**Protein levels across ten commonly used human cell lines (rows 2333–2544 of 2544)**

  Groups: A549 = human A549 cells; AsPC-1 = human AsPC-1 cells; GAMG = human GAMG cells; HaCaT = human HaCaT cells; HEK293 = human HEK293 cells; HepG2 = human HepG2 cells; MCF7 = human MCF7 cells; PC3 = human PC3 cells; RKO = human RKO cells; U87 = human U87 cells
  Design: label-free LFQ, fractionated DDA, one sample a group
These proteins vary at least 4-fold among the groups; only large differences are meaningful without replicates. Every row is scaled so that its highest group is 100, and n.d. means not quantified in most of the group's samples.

Gene	Name	A549	AsPC-1	GAMG	HaCaT	HEK293	HepG2	MCF7	PC3	RKO	U87
ANXA9	Annexin A9	n.d.	94	n.d.	87	n.d.	3	100	17	n.d.	n.d.
WDR62	WD repeat-containing protein 62	72	90	41	25	39	1	8	6	29	100
SETD1A	Histone-lysine N-methyltransferase SETD1A	51	32	20	38	96	100	58	41	48	28
TSEN34	tRNA-splicing endonuclease subunit Sen34	83	100	49	60	38	16	66	60	94	68
RNF181	E3 ubiquitin-protein ligase RNF181	75	90	100	78	61	23	54	83	60	81
DCAF11	DDB1- and CUL4-associated factor 11	31	45	50	40	37	100	71	24	35	23
ZHX2	Zinc fingers and homeoboxes protein 2	2	1	n.d.	3	17	31	100	2	<1	n.d.
B4GALT4	Beta-1,4-galactosyltransferase 4	100	64	n.d.	18	4	9	6	14	n.d.	8
ROBO1	Roundabout homolog 1	6	2	3	2	2	100	5	4	n.d.	18
GPCPD1	Glycerophosphocholine phosphodiesterase GPCPD1	40	70	4	3	100	4	4	n.d.	65	2
MMTAG2	Multiple myeloma tumor-associated protein 2	50	38	8	83	100	41	54	79	57	34
CHCHD6	MICOS complex subunit MIC25	84	80	23	43	53	92	56	44	100	29
ACAD10	Acyl-CoA dehydrogenase family member 10	45	14	4	16	13	43	28	n.d.	n.d.	100
PRPF38B	Pre-mRNA-splicing factor 38B	41	83	23	71	100	57	74	32	48	32
PVR	Poliovirus receptor	51	100	35	28	30	63	9	29	44	51
AP1AR	AP-1 complex-associated regulatory protein	n.d.	35	n.d.	15	6	29	14	n.d.	n.d.	100
JMJD1C	Probable JmjC domain-containing histone demethylation protein 2C	32	30	3	37	32	47	8	80	100	15
RHOB	Rho-related GTP-binding protein RhoB	25	15	22	11	23	100	10	n.d.	5	6
ANO6	Anoctamin-6	93	31	52	65	22	100	5	8	7	64
SPAST	Spastin	100	44	7	46	60	39	39	3	37	20
EZH2	Histone-lysine N-methyltransferase EZH2	27	53	47	42	73	27	31	34	100	24
POLR3E	DNA-directed RNA polymerase III subunit RPC5	33	36	4	54	98	100	59	17	25	7
CEP55	Centrosomal protein of 55 kDa	48	61	72	100	82	n.d.	32	49	6	32
PI4KB	Phosphatidylinositol 4-kinase beta	35	31	20	33	100	19	76	69	59	43
APBB2	Amyloid beta precursor protein binding family B member 2	2	21	13	4	<1	n.d.	4	3	n.d.	100
ETNK1	Ethanolamine kinase 1	36	12	25	20	32	30	2	36	100	3
MPZL2	Myelin protein zero-like protein 2	n.d.	100	n.d.	20	n.d.	5	15	n.d.	n.d.	n.d.
DPAGT1	UDP-N-acetylglucosamine--dolichyl-phosphate N-acetylglucosaminephosphotransferase	23	56	47	74	12	100	86	73	29	26
KNSTRN	Small kinetochore-associated protein	18	48	49	100	44	4	25	37	7	18
CAND2	Cullin-associated NEDD8-dissociated protein 2	n.d.	13	n.d.	n.d.	100	n.d.	n.d.	11	n.d.	n.d.
USP28	Ubiquitin carboxyl-terminal hydrolase 28	45	100	46	90	41	30	34	52	52	13
RBM38	RNA-binding protein 38	52	15	60	18	40	31	100	37	49	n.d.
MPP2	MAGUK p55 subfamily member 2	22	8	100	n.d.	53	n.d.	n.d.	93	7	25
MINK1	Misshapen-like kinase 1	11	3	12	100	14	4	12	7	35	6
PPP1R13B	Apoptosis-stimulating of p53 protein 1	13	18	3	45	24	9	100	15	10	n.d.
FIG4	Polyphosphoinositide phosphatase	15	6	8	49	9	14	10	8	11	100
POLR3B	DNA-directed RNA polymerase III subunit RPC2	21	59	7	72	100	88	51	22	30	16
CDK5RAP2	CDK5 regulatory subunit-associated protein 2	31	50	34	80	100	5	60	17	7	25
METTL26	Methyltransferase-like 26	57	47	13	100	55	17	85	50	92	61
MUC16	Mucin-16	n.d.	100	n.d.	52	11	n.d.	n.d.	n.d.	n.d.	n.d.
WIPI2	WD repeat domain phosphoinositide-interacting protein 2	11	43	47	34	57	15	66	100	49	41
NRBF2	Nuclear receptor-binding factor 2	9	17	8	17	18	24	6	100	10	52
OBSL1	Obscurin-like protein 1	25	3	28	100	35	23	12	42	15	n.d.
TIMM21	Mitochondrial import inner membrane translocase subunit Tim21	55	4	36	77	66	100	57	54	88	33
ABTB3	Ankyrin repeat- and BTB/POZ domain-containing protein 3	100	6	6	5	7	2	n.d.	n.d.	n.d.	6
SLC25A20	Mitochondrial carnitine/acylcarnitine carrier protein	43	38	28	18	36	100	34	88	n.d.	49
MSTO1	Protein misato homolog 1	75	51	63	64	55	18	37	100	42	74
RAD51	DNA repair protein RAD51 homolog 1	10	47	21	100	19	n.d.	14	12	23	11
YRDC	Threonylcarbamoyl-AMP synthase	23	42	80	34	53	30	22	65	100	48
SNX17	Sorting nexin-17	88	42	100	81	43	22	49	93	48	88
PLXNA1	Plexin-A1	35	72	70	100	37	37	34	12	54	59
ERICH5	Glutamate-rich protein 5	52	75	n.d.	n.d.	15	n.d.	n.d.	100	39	n.d.
PLCB1	1-phosphatidylinositol 4,5-bisphosphate phosphodiesterase beta-1	n.d.	n.d.	n.d.	n.d.	4	100	2	n.d.	n.d.	12
PRKACA	cAMP-dependent protein kinase catalytic subunit alpha	50	31	28	48	43	42	71	100	19	49
COX11	Cytochrome c oxidase assembly protein COX11, mitochondrial	48	38	40	25	40	100	33	57	n.d.	57
SH3D19	SH3 domain-containing protein 19	56	59	13	59	57	74	30	61	62	100
CDK7	Cyclin-dependent kinase 7	53	62	82	92	59	54	85	23	100	52
CDC42EP4	Cdc42 effector protein 4	100	35	63	40	31	34	59	86	4	70
POLE4	DNA polymerase epsilon subunit 4	64	72	44	42	80	12	83	39	74	100
ZNF687	Zinc finger protein 687	36	74	35	45	63	74	100	2	36	6
RILPL1	RILP-like protein 1	39	38	59	53	54	18	51	58	39	100
CBX8	Chromobox protein homolog 8	100	43	43	40	53	92	50	86	73	8
PRTFDC1	Phosphoribosyltransferase domain-containing protein 1	54	n.d.	n.d.	9	n.d.	n.d.	n.d.	28	76	100
STAG1	Cohesin subunit SA-1	44	61	71	100	49	92	74	23	59	46
DNAJC21	DnaJ homolog subfamily C member 21	32	100	64	40	76	7	45	3	40	14
PHLDA2	Pleckstrin homology-like domain family A member 2	18	22	53	65	n.d.	4	47	36	100	6
GINS3	DNA replication complex GINS protein PSF3	88	43	64	49	100	40	74	31	88	21
SASS6	Spindle assembly abnormal protein 6 homolog	10	33	11	26	88	3	9	15	35	100
YIF1A	Protein YIF1A	53	54	80	79	38	100	77	72	24	59
TFAP2A	Transcription factor AP-2-alpha	n.d.	100	n.d.	32	3	n.d.	n.d.	n.d.	n.d.	n.d.
PALS1	Protein PALS1	76	99	68	79	30	29	78	100	16	62
RBPJ	Recombining binding protein suppressor of hairless	23	15	41	18	82	43	29	46	100	70
MIDEAS	Mitotic deacetylase-associated SANT domain protein	33	36	29	58	15	19	100	43	29	37
REEP3	Receptor expression-enhancing protein 3	51	92	26	98	22	37	41	100	33	38
CNNM4	Metal transporter CNNM4	31	100	27	46	35	60	63	31	36	20
ACBD6	Acyl-CoA-binding domain-containing protein 6	49	100	52	58	54	19	30	32	50	38
IFIT5	Interferon-induced protein with tetratricopeptide repeats 5	38	100	65	76	46	12	27	38	71	50
SUSD2	Sushi domain-containing protein 2	100	67	n.d.	n.d.	n.d.	9	14	n.d.	n.d.	n.d.
UEVLD	Ubiquitin-conjugating enzyme E2 variant 3	76	28	80	100	17	16	48	64	24	43
BCKDK	Branched-chain alpha-ketoacid dehydrogenase kinase	6	5	12	10	23	50	64	52	100	46
HOMER2	Homer protein homolog 2	3	n.d.	26	5	85	3	57	n.d.	5	100
HLA-E	HLA class I histocompatibility antigen, alpha chain E	14	39	45	100	n.d.	12	38	19	36	4
CNPY4	Protein canopy homolog 4	41	57	38	36	31	60	100	73	4	55
DCAF5	DDB1- and CUL4-associated factor 5	13	29	n.d.	18	23	24	58	100	27	20
PCF11	Pre-mRNA cleavage complex 2 protein Pcf11	88	95	77	100	72	80	63	76	92	7
TADA2B	Transcriptional adapter 2-beta	30	100	24	53	41	39	33	14	42	n.d.
LAMB2	Laminin subunit beta-2	26	16	28	32	9	100	22	49	2	17
ANKRD52	Serine/threonine-protein phosphatase 6 regulatory ankyrin repeat subunit C	61	63	69	82	49	18	71	42	100	73
STAT5A	Signal transducer and activator of transcription 5A	42	48	100	35	73	60	31	n.d.	41	22
SLC44A1	Choline transporter-like protein 1	66	74	35	71	15	100	61	6	26	46
FHIP2A	FHF complex subunit HOOK interacting protein 2A	85	100	35	55	48	24	49	46	59	80
POLD3	DNA polymerase delta subunit 3	66	77	49	76	100	13	52	46	28	23
AS3MT	Arsenite methyltransferase	78	n.d.	8	n.d.	100	53	n.d.	25	n.d.	27
MRTFB	Myocardin-related transcription factor B	70	99	24	69	29	52	100	4	3	14
STC1	Stanniocalcin-1	n.d.	n.d.	n.d.	n.d.	n.d.	n.d.	n.d.	n.d.	100	4
UGT1A6	UDP-glucuronosyltransferase 1A6	n.d.	24	n.d.	100	n.d.	n.d.	n.d.	n.d.	n.d.	n.d.
RBCK1	RanBP-type and C3HC4-type zinc finger-containing protein 1	68	33	90	59	3	100	24	90	32	76
CHD6	Chromodomain-helicase-DNA-binding protein 6	16	3	6	5	17	56	100	6	2	3
CEP290	Centrosomal protein of 290 kDa	76	59	53	28	100	3	5	71	57	n.d.
UBE2G2	Ubiquitin-conjugating enzyme E2 G2	100	62	23	61	31	10	16	38	23	14
HPSE	Heparanase	<1	100	22	15	7	n.d.	1	5	3	5
ECD	Protein ecdysoneless homolog	76	71	72	83	56	21	39	100	96	57
CRYBG3	Very large A-kinase anchor protein	51	36	25	100	45	2	n.d.	65	48	62
SDC1	Syndecan-1	27	93	22	95	9	100	38	72	27	13
SORBS1	Sorbin and SH3 domain-containing protein 1	n.d.	6	n.d.	n.d.	<1	100	n.d.	4	n.d.	n.d.
B4GALT1	Beta-1,4-galactosyltransferase 1	100	73	33	22	9	78	89	n.d.	20	19
AHR	Aryl hydrocarbon receptor	5	5	100	15	2	32	5	18	n.d.	61
SEC14L1	SEC14-like protein 1	18	4	71	6	10	100	52	6	5	4
CLEC11A	C-type lectin domain family 11 member A	n.d.	n.d.	n.d.	n.d.	n.d.	n.d.	n.d.	n.d.	100	19
TOLLIP	Toll-interacting protein	64	12	51	64	43	100	65	49	45	78
ZHX3	Zinc fingers and homeoboxes protein 3	3	3	7	5	11	4	100	13	12	8
FMNL1	Formin-like protein 1	86	19	100	n.d.	n.d.	n.d.	n.d.	n.d.	n.d.	n.d.
CDK17	Cyclin-dependent kinase 17	22	34	41	29	28	20	15	27	100	28
TGFBR3	Transforming growth factor beta receptor type 3	n.d.	n.d.	7	4	n.d.	100	n.d.	15	n.d.	n.d.
BCL9L	B-cell CLL/lymphoma 9-like protein	71	58	52	76	n.d.	3	100	52	n.d.	n.d.
EPHB4	Ephrin type-B receptor 4	46	40	45	31	20	86	100	36	31	n.d.
SBF1	Myotubularin-related protein 5	50	83	42	77	100	60	80	41	22	50
TIMELESS	Protein timeless homolog	56	89	54	82	100	7	89	16	100	49
DAB2	Disabled homolog 2	18	9	69	n.d.	14	4	n.d.	25	n.d.	100
ZNF579	Zinc finger protein 579	100	48	25	41	55	28	70	73	90	54
ZWILCH	Protein zwilch homolog	52	60	100	69	54	18	40	50	8	42
TUFT1	Tuftelin	36	92	61	100	29	n.d.	27	13	18	n.d.
STAP2	Signal-transducing adaptor protein 2	n.d.	38	2	57	n.d.	14	100	22	1	n.d.
PRAG1	Inactive tyrosine-protein kinase PRAG1	100	7	14	62	3	9	9	4	n.d.	n.d.
HECTD3	E3 ubiquitin-protein ligase HECTD3	82	38	100	72	79	22	45	74	61	77
TMEM9	Proton-transporting V-type ATPase complex assembly regulator TMEM9	34	18	47	34	56	48	23	100	75	33
SHARPIN	Sharpin	29	54	48	34	10	44	30	100	30	9
NBEA	Neurobeachin	100	n.d.	n.d.	n.d.	27	21	<1	13	n.d.	4
TMEM106B	Transmembrane protein 106B	83	38	70	29	24	40	25	63	38	100
DCAKD	Dephospho-CoA kinase domain-containing protein	40	18	47	46	53	100	45	46	37	77
HDDC3	Guanosine-3',5'-bis(diphosphate) 3'-pyrophosphohydrolase MESH1	100	12	n.d.	55	71	94	67	12	25	51
SMARCAD1	SWI/SNF-related matrix-associated actin-dependent regulator of chromatin subfamily A containing DEAD/H box 1	36	68	3	26	100	53	42	22	27	48
YIF1B	Protein YIF1B	100	61	51	10	34	26	25	27	31	50
CD276	CD276 antigen	58	n.d.	73	68	45	41	100	5	49	87
KIF15	Kinesin-like protein KIF15	41	61	44	51	100	3	73	86	73	98
FGD3	FYVE, RhoGEF and PH domain-containing protein 3	n.d.	100	n.d.	20	3	5	18	n.d.	n.d.	6
ZNF512B	Zinc finger protein 512B	7	40	5	26	100	93	50	32	n.d.	3
GM2A	Ganglioside GM2 activator	41	40	29	58	2	32	37	100	13	52
C2CD5	C2 domain-containing protein 5	85	25	16	71	100	71	95	34	26	26
ZNHIT2	Zinc finger HIT domain-containing protein 2	49	92	70	96	79	16	45	79	100	73
IGFBP3	Insulin-like growth factor-binding protein 3	4	34	3	n.d.	n.d.	n.d.	n.d.	100	n.d.	7
XIAP	E3 ubiquitin-protein ligase XIAP	100	55	80	20	52	39	93	63	56	84
OSBPL10	Oxysterol-binding protein-related protein 10	22	100	37	40	22	40	36	93	2	11
OAS1	2'-5'-oligoadenylate synthase 1	17	100	n.d.	21	n.d.	n.d.	5	n.d.	n.d.	n.d.
CCNH	Cyclin-H	48	65	56	100	42	58	89	14	86	51
MADD	MAP kinase-activating death domain protein	47	54	53	100	22	76	50	41	39	46
SIRT1	NAD-dependent protein deacetylase sirtuin-1	80	55	48	24	100	46	51	67	60	29
DHRS11	Dehydrogenase/reductase SDR family member 11	31	23	27	35	28	100	32	16	26	19
SARM1	NAD(+) hydrolase SARM1	29	n.d.	54	n.d.	2	n.d.	n.d.	n.d.	65	100
GLA	Alpha-galactosidase A	100	25	15	33	66	21	95	17	10	41
A0A140VJM6	Ketohexokinase	13	30	n.d.	7	2	100	22	n.d.	10	n.d.
LRRC57	Leucine-rich repeat-containing protein 57	25	100	54	89	85	82	28	55	42	6
HMGCL	Hydroxymethylglutaryl-CoA lyase, mitochondrial	42	34	65	58	23	73	42	69	44	100
CUTC	Copper homeostasis protein cutC homolog	86	51	29	62	37	49	30	6	100	49
ZNF672	Zinc finger protein 672	n.d.	2	n.d.	10	3	2	3	8	100	n.d.
NFKBIB	NF-kappa-B inhibitor beta	56	100	43	60	47	8	70	50	58	46
VKORC1	Vitamin K epoxide reductase complex subunit 1	64	28	29	n.d.	22	88	67	69	n.d.	100
ATG2A	Autophagy-related protein 2 homolog A	36	41	59	49	70	23	70	100	60	42
CALCOCO2	Calcium-binding and coiled-coil domain-containing protein 2	45	55	91	41	29	32	23	100	31	62
CANT1	Soluble calcium-activated nucleotidase 1	36	39	46	37	12	31	68	100	32	28
ALG13	UDP-N-acetylglucosamine transferase subunit ALG13	63	39	99	40	59	41	100	74	7	38
HEATR5A	HEAT repeat-containing protein 5A	92	67	20	44	36	100	35	66	n.d.	7
ATG2B	Autophagy-related protein 2 homolog B	87	31	45	58	80	19	100	70	16	90
N4BP1	NEDD4-binding protein 1	32	51	20	100	31	35	26	32	47	57
NHEJ1	Non-homologous end-joining factor 1	63	19	33	35	46	100	20	41	38	52
HDAC6	Protein deacetylase HDAC6	92	51	89	48	58	100	52	79	1	53
FRMD4A	FERM domain-containing protein 4A	<1	n.d.	n.d.	15	2	n.d.	16	n.d.	100	36
RMND1	Required for meiotic nuclear division protein 1 homolog	12	33	20	31	53	99	100	28	34	58
RAB43	Ras-related protein Rab-43	12	34	32	18	6	45	100	39	12	21
RSBN1	Lysine-specific demethylase 9	25	43	56	17	72	42	100	48	43	n.d.
MPC2	Mitochondrial pyruvate carrier 2	19	38	21	32	31	100	30	21	25	36
MYO10	Unconventional myosin-X	100	21	25	33	15	n.d.	<1	3	34	1
EPHX2	Bifunctional epoxide hydrolase 2	70	n.d.	n.d.	46	n.d.	100	n.d.	50	9	n.d.
FAM111B	Serine protease FAM111B	13	30	13	100	n.d.	n.d.	26	6	n.d.	n.d.
CTC1	CST complex subunit CTC1	2	1	n.d.	<1	1	1	3	n.d.	<1	100
OTULINL	Inactive ubiquitin thioesterase OTULINL	2	n.d.	n.d.	n.d.	n.d.	n.d.	n.d.	100	n.d.	n.d.
ZHX1	Zinc fingers and homeoboxes protein 1	5	13	n.d.	5	36	2	83	9	100	7
RHOBTB3	Rho-related BTB domain-containing protein 3	n.d.	16	19	100	8	n.d.	3	n.d.	n.d.	n.d.
KIF5C	Kinesin heavy chain isoform 5C	n.d.	n.d.	48	n.d.	39	n.d.	4	n.d.	n.d.	100
LRRC8E	Volume-regulated anion channel subunit LRRC8E	25	37	47	42	18	28	38	100	49	49
SLC38A10	Solute carrier family 38 member 10	100	69	77	72	11	99	92	27	21	20
SNX18	Sorting nexin-18	29	100	63	45	43	27	35	9	n.d.	34
MRPL28	Large ribosomal subunit protein bL28m	72	36	58	73	82	100	34	19	9	59
SLC35E1	Solute carrier family 35 member E1	34	54	58	40	19	39	100	90	39	66
RBBP8	DNA endonuclease RBBP8	<1	17	n.d.	100	<1	<1	12	1	3	1
LPIN1	Phosphatidate phosphatase LPIN1	41	11	43	18	14	10	11	36	100	20
ELL	RNA polymerase II elongation factor ELL	16	43	9	37	35	27	43	35	100	49
BCL2L12	Bcl-2-like protein 12	18	100	12	34	13	5	23	38	38	47
ULBP2/RAET1G/RAET1L	UL16-binding protein 2	n.d.	100	25	8	8	n.d.	17	6	31	n.d.
MICAL1	[F-actin]-monooxygenase MICAL1	36	17	100	24	20	26	20	31	86	65
TANC2	Protein TANC2	68	10	38	7	19	n.d.	100	74	n.d.	8
JAGN1	Protein jagunal homolog 1	81	55	40	24	80	100	83	93	33	32
GLCE	D-glucuronyl C5-epimerase	52	23	41	26	22	29	31	19	15	100
PCDH17	Protocadherin-17	5	n.d.	n.d.	n.d.	n.d.	100	n.d.	n.d.	n.d.	n.d.
STING1	Stimulator of interferon genes protein	n.d.	100	n.d.	55	15	n.d.	n.d.	51	n.d.	n.d.
VPS37A	Vacuolar protein sorting-associated protein 37A	84	21	83	58	31	41	39	34	53	100
OXSM	3-oxoacyl-[acyl-carrier-protein] synthase, mitochondrial	61	34	4	31	45	64	69	80	100	51
CST3	Cystatin-C	55	68	72	90	11	59	55	100	57	4
TNIK	TRAF2 and NCK-interacting protein kinase	n.d.	n.d.	n.d.	100	25	n.d.	6	6	13	n.d.
RIPK4	Receptor-interacting serine/threonine-protein kinase 4	2	9	100	7	3	7	1	5	n.d.	n.d.
OSTC	Oligosaccharyltransferase complex subunit OSTC	24	2	63	n.d.	3	11	5	56	100	17
ISG20L2	Interferon-stimulated 20 kDa exonuclease-like 2	32	54	n.d.	100	82	42	74	29	64	3
CENPE	Centromere-associated protein E	15	34	42	37	100	n.d.	21	25	33	31
ARHGEF28	Rho guanine nucleotide exchange factor 28	100	28	62	30	n.d.	41	9	36	53	28
TOR3A	Torsin-3A	82	73	59	80	65	22	100	55	59	45
OSBPL1A	Oxysterol-binding protein-related protein 1	9	5	21	38	17	n.d.	33	64	16	100
QSOX1	Sulfhydryl oxidase 1	<1	11	3	7	n.d.	n.d.	31	100	n.d.	n.d.
HELZ	Probable helicase with zinc finger domain	31	41	13	46	94	59	77	99	100	13
TBC1D10A	TBC1 domain family member 10A	25	60	74	47	27	27	100	52	45	54
ARIH2	E3 ubiquitin-protein ligase ARIH2	47	58	50	22	100	28	50	45	58	51
SCD5	Stearoyl-CoA desaturase 5	16	100	n.d.	n.d.	5	n.d.	5	10	17	3
VSIR	V-type immunoglobulin domain-containing suppressor of T-cell activation	6	100	n.d.	31	n.d.	n.d.	n.d.	n.d.	n.d.	n.d.